== Nuclear and cytoplasmic proteomes of human foreskin fibroblasts during HSV-1 RF infection [1-63 of 3575] ==

Primary human foreskin fibroblasts given a scrambled, non-targeting control were mock-infected or infected with HSV-1 RF, a mutant herpes simplex virus 1 strain that stimulates innate immune signalling. Cells were harvested at 3 and 8 hours after the inoculum was added. Each sample was split into cytoplasmic and nuclear extracts with a commercial detergent-based kit. Comparing the two fractions over time shows which host proteins sit in each compartment and whether they shift early in infection.

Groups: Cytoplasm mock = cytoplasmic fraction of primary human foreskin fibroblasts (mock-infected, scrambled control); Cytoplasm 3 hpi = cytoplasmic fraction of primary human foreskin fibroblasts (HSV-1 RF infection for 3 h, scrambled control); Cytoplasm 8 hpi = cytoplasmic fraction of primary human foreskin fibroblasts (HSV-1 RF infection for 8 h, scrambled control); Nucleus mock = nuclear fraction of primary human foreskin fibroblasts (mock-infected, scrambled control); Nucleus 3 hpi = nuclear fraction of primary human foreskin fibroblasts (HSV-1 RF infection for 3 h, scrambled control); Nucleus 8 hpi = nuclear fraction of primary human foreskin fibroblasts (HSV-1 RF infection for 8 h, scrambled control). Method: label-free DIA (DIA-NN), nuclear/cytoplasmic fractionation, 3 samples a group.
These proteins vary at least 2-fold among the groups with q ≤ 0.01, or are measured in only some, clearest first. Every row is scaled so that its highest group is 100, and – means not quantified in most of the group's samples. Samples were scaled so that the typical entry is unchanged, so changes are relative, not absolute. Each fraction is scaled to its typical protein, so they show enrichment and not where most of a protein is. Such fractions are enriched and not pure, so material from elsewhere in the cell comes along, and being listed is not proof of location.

  H3-3A, Histone H3.3; Cytoplasm mock = <1, Cytoplasm 3 hpi = <1, Cytoplasm 8 hpi = <1, Nucleus mock = 35, Nucleus 3 hpi = 52, Nucleus 8 hpi = 100
  H4C1, Histone H4; Cytoplasm mock = <1, Cytoplasm 3 hpi = <1, Cytoplasm 8 hpi = <1, Nucleus mock = 75, Nucleus 3 hpi = 100, Nucleus 8 hpi = 93
  VIM, Vimentin; Cytoplasm mock = <1, Cytoplasm 3 hpi = <1, Cytoplasm 8 hpi = <1, Nucleus mock = 76, Nucleus 3 hpi = 100, Nucleus 8 hpi = 92
  H2AX/H2AC21, Histone H2AX; Cytoplasm mock = <1, Cytoplasm 3 hpi = <1, Cytoplasm 8 hpi = <1, Nucleus mock = 67, Nucleus 3 hpi = 76, Nucleus 8 hpi = 100
  H1-5, Histone H1.5; Cytoplasm mock = <1, Cytoplasm 3 hpi = <1, Cytoplasm 8 hpi = 2, Nucleus mock = 74, Nucleus 3 hpi = 100, Nucleus 8 hpi = 89
  H2BC26, Histone H2B type 3-B; Cytoplasm mock = <1, Cytoplasm 3 hpi = <1, Cytoplasm 8 hpi = <1, Nucleus mock = 80, Nucleus 3 hpi = 91, Nucleus 8 hpi = 100
  H2BC5/H2BC26/H2BC14, Histone H2B type 1-D; Cytoplasm mock = <1, Cytoplasm 3 hpi = <1, Cytoplasm 8 hpi = <1, Nucleus mock = 56, Nucleus 3 hpi = 86, Nucleus 8 hpi = 100
  HNRNPC, Heterogeneous nuclear ribonucleoproteins C1/C2; Cytoplasm mock = <1, Cytoplasm 3 hpi = <1, Cytoplasm 8 hpi = <1, Nucleus mock = 84, Nucleus 3 hpi = 99, Nucleus 8 hpi = 100
  LMNB2, Lamin-B2; Cytoplasm mock = <1, Cytoplasm 3 hpi = <1, Cytoplasm 8 hpi = <1, Nucleus mock = 79, Nucleus 3 hpi = 94, Nucleus 8 hpi = 100
  H2AC21, Histone H2A type 2-B; Cytoplasm mock = <1, Cytoplasm 3 hpi = <1, Cytoplasm 8 hpi = <1, Nucleus mock = 82, Nucleus 3 hpi = 100, Nucleus 8 hpi = 94
  H1-2, Histone H1.2; Cytoplasm mock = <1, Cytoplasm 3 hpi = <1, Cytoplasm 8 hpi = 1, Nucleus mock = 42, Nucleus 3 hpi = 100, Nucleus 8 hpi = 57
  LMNA, Prelamin-A/C; Cytoplasm mock = <1, Cytoplasm 3 hpi = <1, Cytoplasm 8 hpi = 3, Nucleus mock = 83, Nucleus 3 hpi = 100, Nucleus 8 hpi = 69
  RBMX/RBMXL1, RNA-binding motif protein, X chromosome; Cytoplasm mock = <1, Cytoplasm 3 hpi = <1, Cytoplasm 8 hpi = 1, Nucleus mock = 94, Nucleus 3 hpi = 100, Nucleus 8 hpi = 92
  HP1BP3, Heterochromatin protein 1-binding protein 3; Cytoplasm mock = <1, Cytoplasm 3 hpi = <1, Cytoplasm 8 hpi = 1, Nucleus mock = 87, Nucleus 3 hpi = 100, Nucleus 8 hpi = 97
  HNRNPL, Heterogeneous nuclear ribonucleoprotein L; Cytoplasm mock = <1, Cytoplasm 3 hpi = <1, Cytoplasm 8 hpi = 1, Nucleus mock = 80, Nucleus 3 hpi = 93, Nucleus 8 hpi = 100
  DDX21, Nucleolar RNA helicase 2; Cytoplasm mock = <1, Cytoplasm 3 hpi = 1, Cytoplasm 8 hpi = 2, Nucleus mock = 85, Nucleus 3 hpi = 100, Nucleus 8 hpi = 85
  H1-0, Histone H1.0; Cytoplasm mock = <1, Cytoplasm 3 hpi = <1, Cytoplasm 8 hpi = 1, Nucleus mock = 97, Nucleus 3 hpi = 100, Nucleus 8 hpi = 99
  RBM14, RNA-binding protein 14; Cytoplasm mock = <1, Cytoplasm 3 hpi = <1, Cytoplasm 8 hpi = 2, Nucleus mock = 82, Nucleus 3 hpi = 95, Nucleus 8 hpi = 100
  GNL3, Guanine nucleotide-binding protein-like 3; Cytoplasm mock = <1, Cytoplasm 3 hpi = 1, Cytoplasm 8 hpi = 4, Nucleus mock = 95, Nucleus 3 hpi = 100, Nucleus 8 hpi = 73
  MATR3, Matrin-3; Cytoplasm mock = <1, Cytoplasm 3 hpi = <1, Cytoplasm 8 hpi = 3, Nucleus mock = 96, Nucleus 3 hpi = 100, Nucleus 8 hpi = 65
  ZFR, Zinc finger RNA-binding protein; Cytoplasm mock = 1, Cytoplasm 3 hpi = <1, Cytoplasm 8 hpi = 3, Nucleus mock = 85, Nucleus 3 hpi = 100, Nucleus 8 hpi = 78
  SFPQ, Splicing factor, proline- and glutamine-rich; Cytoplasm mock = 1, Cytoplasm 3 hpi = <1, Cytoplasm 8 hpi = 2, Nucleus mock = 80, Nucleus 3 hpi = 100, Nucleus 8 hpi = 93
  IMMT, MICOS complex subunit MIC60; Cytoplasm mock = 1, Cytoplasm 3 hpi = 1, Cytoplasm 8 hpi = 1, Nucleus mock = 76, Nucleus 3 hpi = 84, Nucleus 8 hpi = 100
  POLDIP3, Polymerase delta-interacting protein 3; Cytoplasm mock = 1, Cytoplasm 3 hpi = 1, Cytoplasm 8 hpi = 4, Nucleus mock = 94, Nucleus 3 hpi = 100, Nucleus 8 hpi = 51
  TPR, Nucleoprotein TPR; Cytoplasm mock = 1, Cytoplasm 3 hpi = <1, Cytoplasm 8 hpi = 2, Nucleus mock = 98, Nucleus 3 hpi = 94, Nucleus 8 hpi = 100
  H2AC4/H2AC20/H2AC18/…, Histone H2A type 1-B/E; Cytoplasm mock = <1, Cytoplasm 3 hpi = <1, Cytoplasm 8 hpi = <1, Nucleus mock = 84, Nucleus 3 hpi = 85, Nucleus 8 hpi = 100
  NUMA1, Nuclear mitotic apparatus protein 1; Cytoplasm mock = 1, Cytoplasm 3 hpi = 1, Cytoplasm 8 hpi = 5, Nucleus mock = 96, Nucleus 3 hpi = 100, Nucleus 8 hpi = 57
  ILF3, Interleukin enhancer-binding factor 3; Cytoplasm mock = 2, Cytoplasm 3 hpi = 2, Cytoplasm 8 hpi = 3, Nucleus mock = 91, Nucleus 3 hpi = 100, Nucleus 8 hpi = 92
  NOP56, Nucleolar protein 56; Cytoplasm mock = 2, Cytoplasm 3 hpi = 1, Cytoplasm 8 hpi = 3, Nucleus mock = 81, Nucleus 3 hpi = 94, Nucleus 8 hpi = 100
  NONO, Non-POU domain-containing octamer-binding protein; Cytoplasm mock = 1, Cytoplasm 3 hpi = 1, Cytoplasm 8 hpi = 3, Nucleus mock = 82, Nucleus 3 hpi = 100, Nucleus 8 hpi = 86
  NT5E, 5'-nucleotidase; Cytoplasm mock = 1, Cytoplasm 3 hpi = 1, Cytoplasm 8 hpi = 2, Nucleus mock = 81, Nucleus 3 hpi = 98, Nucleus 8 hpi = 100
  FBL, rRNA 2'-O-methyltransferase fibrillarin; Cytoplasm mock = 1, Cytoplasm 3 hpi = 2, Cytoplasm 8 hpi = 2, Nucleus mock = 78, Nucleus 3 hpi = 99, Nucleus 8 hpi = 100
  CHCHD3, MICOS complex subunit MIC19; Cytoplasm mock = 2, Cytoplasm 3 hpi = 2, Cytoplasm 8 hpi = 1, Nucleus mock = 80, Nucleus 3 hpi = 91, Nucleus 8 hpi = 100
  GTPBP4, GTP-binding protein 4; Cytoplasm mock = 2, Cytoplasm 3 hpi = 2, Cytoplasm 8 hpi = 5, Nucleus mock = 100, Nucleus 3 hpi = 98, Nucleus 8 hpi = 79
  RALYL, RNA-binding Raly-like protein; Cytoplasm mock = <1, Cytoplasm 3 hpi = –, Cytoplasm 8 hpi = 1, Nucleus mock = 100, Nucleus 3 hpi = 87, Nucleus 8 hpi = 86
  PES1, Pescadillo homolog; Cytoplasm mock = 2, Cytoplasm 3 hpi = 3, Cytoplasm 8 hpi = 6, Nucleus mock = 98, Nucleus 3 hpi = 100, Nucleus 8 hpi = 71
  DDX39A/DDX39B, ATP-dependent RNA helicase DDX39A; Cytoplasm mock = 2, Cytoplasm 3 hpi = 3, Cytoplasm 8 hpi = 7, Nucleus mock = 96, Nucleus 3 hpi = 100, Nucleus 8 hpi = 66
  ZNF326, DBIRD complex subunit ZNF326; Cytoplasm mock = 1, Cytoplasm 3 hpi = –, Cytoplasm 8 hpi = 2, Nucleus mock = 91, Nucleus 3 hpi = 100, Nucleus 8 hpi = 92
  ADAR, Double-stranded RNA-specific adenosine deaminase; Cytoplasm mock = 1, Cytoplasm 3 hpi = <1, Cytoplasm 8 hpi = 2, Nucleus mock = 89, Nucleus 3 hpi = 100, Nucleus 8 hpi = 93
  ELAVL1, ELAV-like protein 1; Cytoplasm mock = 3, Cytoplasm 3 hpi = 2, Cytoplasm 8 hpi = 3, Nucleus mock = 72, Nucleus 3 hpi = 100, Nucleus 8 hpi = 87
  HNRNPR, Heterogeneous nuclear ribonucleoprotein R; Cytoplasm mock = 2, Cytoplasm 3 hpi = 1, Cytoplasm 8 hpi = 3, Nucleus mock = 94, Nucleus 3 hpi = 97, Nucleus 8 hpi = 100
  TMEM201, Transmembrane protein 201; Cytoplasm mock = <1, Cytoplasm 3 hpi = –, Cytoplasm 8 hpi = –, Nucleus mock = 90, Nucleus 3 hpi = 100, Nucleus 8 hpi = 97
  WDR18, WD repeat-containing protein 18; Cytoplasm mock = 1, Cytoplasm 3 hpi = 1, Cytoplasm 8 hpi = 3, Nucleus mock = 84, Nucleus 3 hpi = 100, Nucleus 8 hpi = 73
  THOC2, THO complex subunit 2; Cytoplasm mock = 1, Cytoplasm 3 hpi = 2, Cytoplasm 8 hpi = 3, Nucleus mock = 86, Nucleus 3 hpi = 100, Nucleus 8 hpi = 89
  BST1, ADP-ribosyl cyclase/cyclic ADP-ribose hydrolase 2; Cytoplasm mock = 2, Cytoplasm 3 hpi = 1, Cytoplasm 8 hpi = 1, Nucleus mock = 89, Nucleus 3 hpi = 83, Nucleus 8 hpi = 100
  NOP58, Nucleolar protein 58; Cytoplasm mock = 1, Cytoplasm 3 hpi = 1, Cytoplasm 8 hpi = 2, Nucleus mock = 82, Nucleus 3 hpi = 91, Nucleus 8 hpi = 100
  EIF4A3, Eukaryotic initiation factor 4A-III; Cytoplasm mock = 3, Cytoplasm 3 hpi = 2, Cytoplasm 8 hpi = 5, Nucleus mock = 71, Nucleus 3 hpi = 100, Nucleus 8 hpi = 86
  NES, Nestin; Cytoplasm mock = <1, Cytoplasm 3 hpi = <1, Cytoplasm 8 hpi = <1, Nucleus mock = 100, Nucleus 3 hpi = 77, Nucleus 8 hpi = 95
  MYBBP1A, Myb-binding protein 1A; Cytoplasm mock = 1, Cytoplasm 3 hpi = 1, Cytoplasm 8 hpi = 4, Nucleus mock = 89, Nucleus 3 hpi = 100, Nucleus 8 hpi = 68
  PEBP1, Phosphatidylethanolamine-binding protein 1; Cytoplasm mock = 94, Cytoplasm 3 hpi = 97, Cytoplasm 8 hpi = 100, Nucleus mock = 2, Nucleus 3 hpi = 2, Nucleus 8 hpi = 4
  THY1, Thy-1 membrane glycoprotein; Cytoplasm mock = 3, Cytoplasm 3 hpi = 2, Cytoplasm 8 hpi = 3, Nucleus mock = 91, Nucleus 3 hpi = 95, Nucleus 8 hpi = 100
  FLOT2, Flotillin-2; Cytoplasm mock = 2, Cytoplasm 3 hpi = 3, Cytoplasm 8 hpi = 3, Nucleus mock = 95, Nucleus 3 hpi = 92, Nucleus 8 hpi = 100
  BCLAF1, Bcl-2-associated transcription factor 1; Cytoplasm mock = 2, Cytoplasm 3 hpi = 3, Cytoplasm 8 hpi = 4, Nucleus mock = 94, Nucleus 3 hpi = 100, Nucleus 8 hpi = 89
  ILF2, Interleukin enhancer-binding factor 2; Cytoplasm mock = 2, Cytoplasm 3 hpi = 2, Cytoplasm 8 hpi = 4, Nucleus mock = 89, Nucleus 3 hpi = 100, Nucleus 8 hpi = 89
  KRT7, Keratin, type II cytoskeletal 7; Cytoplasm mock = 2, Cytoplasm 3 hpi = 2, Cytoplasm 8 hpi = 2, Nucleus mock = 76, Nucleus 3 hpi = 85, Nucleus 8 hpi = 100
  BOP1, Ribosome biogenesis protein BOP1; Cytoplasm mock = 1, Cytoplasm 3 hpi = 1, Cytoplasm 8 hpi = 4, Nucleus mock = 100, Nucleus 3 hpi = 99, Nucleus 8 hpi = 85
  SF3B1, Splicing factor 3B subunit 1; Cytoplasm mock = 3, Cytoplasm 3 hpi = 3, Cytoplasm 8 hpi = 8, Nucleus mock = 94, Nucleus 3 hpi = 100, Nucleus 8 hpi = 42
  LMNB1, Lamin-B1; Cytoplasm mock = <1, Cytoplasm 3 hpi = <1, Cytoplasm 8 hpi = <1, Nucleus mock = 82, Nucleus 3 hpi = 91, Nucleus 8 hpi = 100
  WDR12, Ribosome biogenesis protein WDR12; Cytoplasm mock = 3, Cytoplasm 3 hpi = <1, Cytoplasm 8 hpi = 5, Nucleus mock = 90, Nucleus 3 hpi = 100, Nucleus 8 hpi = 85
  HNRNPM, Heterogeneous nuclear ribonucleoprotein M; Cytoplasm mock = 3, Cytoplasm 3 hpi = 4, Cytoplasm 8 hpi = 6, Nucleus mock = 95, Nucleus 3 hpi = 100, Nucleus 8 hpi = 77
  DDX39B, Spliceosome RNA helicase DDX39B; Cytoplasm mock = 3, Cytoplasm 3 hpi = 3, Cytoplasm 8 hpi = 7, Nucleus mock = 99, Nucleus 3 hpi = 100, Nucleus 8 hpi = 71
  THRAP3, Thyroid hormone receptor-associated protein 3; Cytoplasm mock = 2, Cytoplasm 3 hpi = 2, Cytoplasm 8 hpi = 3, Nucleus mock = 89, Nucleus 3 hpi = 100, Nucleus 8 hpi = 92
  HNRNPU, Heterogeneous nuclear ribonucleoprotein U; Cytoplasm mock = 2, Cytoplasm 3 hpi = 2, Cytoplasm 8 hpi = 3, Nucleus mock = 80, Nucleus 3 hpi = 100, Nucleus 8 hpi = 97

Histones, lamins A and B2, hnRNPs, paraspeckle proteins (SFPQ, NONO, RBM14) and nucleolar factors (DDX21, GNL3, NOP56) are barely detected in the cytoplasmic extract and peak in the nuclear one. Vimentin, the surface enzyme NT5E and the mitochondrial protein MIC60 (IMMT) also peak in the nuclear extract, likely because this kind of nuclear fraction also collects insoluble intermediate filaments and some membranes. It should be read as a crude nuclear pellet rather than pure nuclei. Proteins such as TTLL12, LANCL2 and AGPS are highest in the cytoplasmic fraction.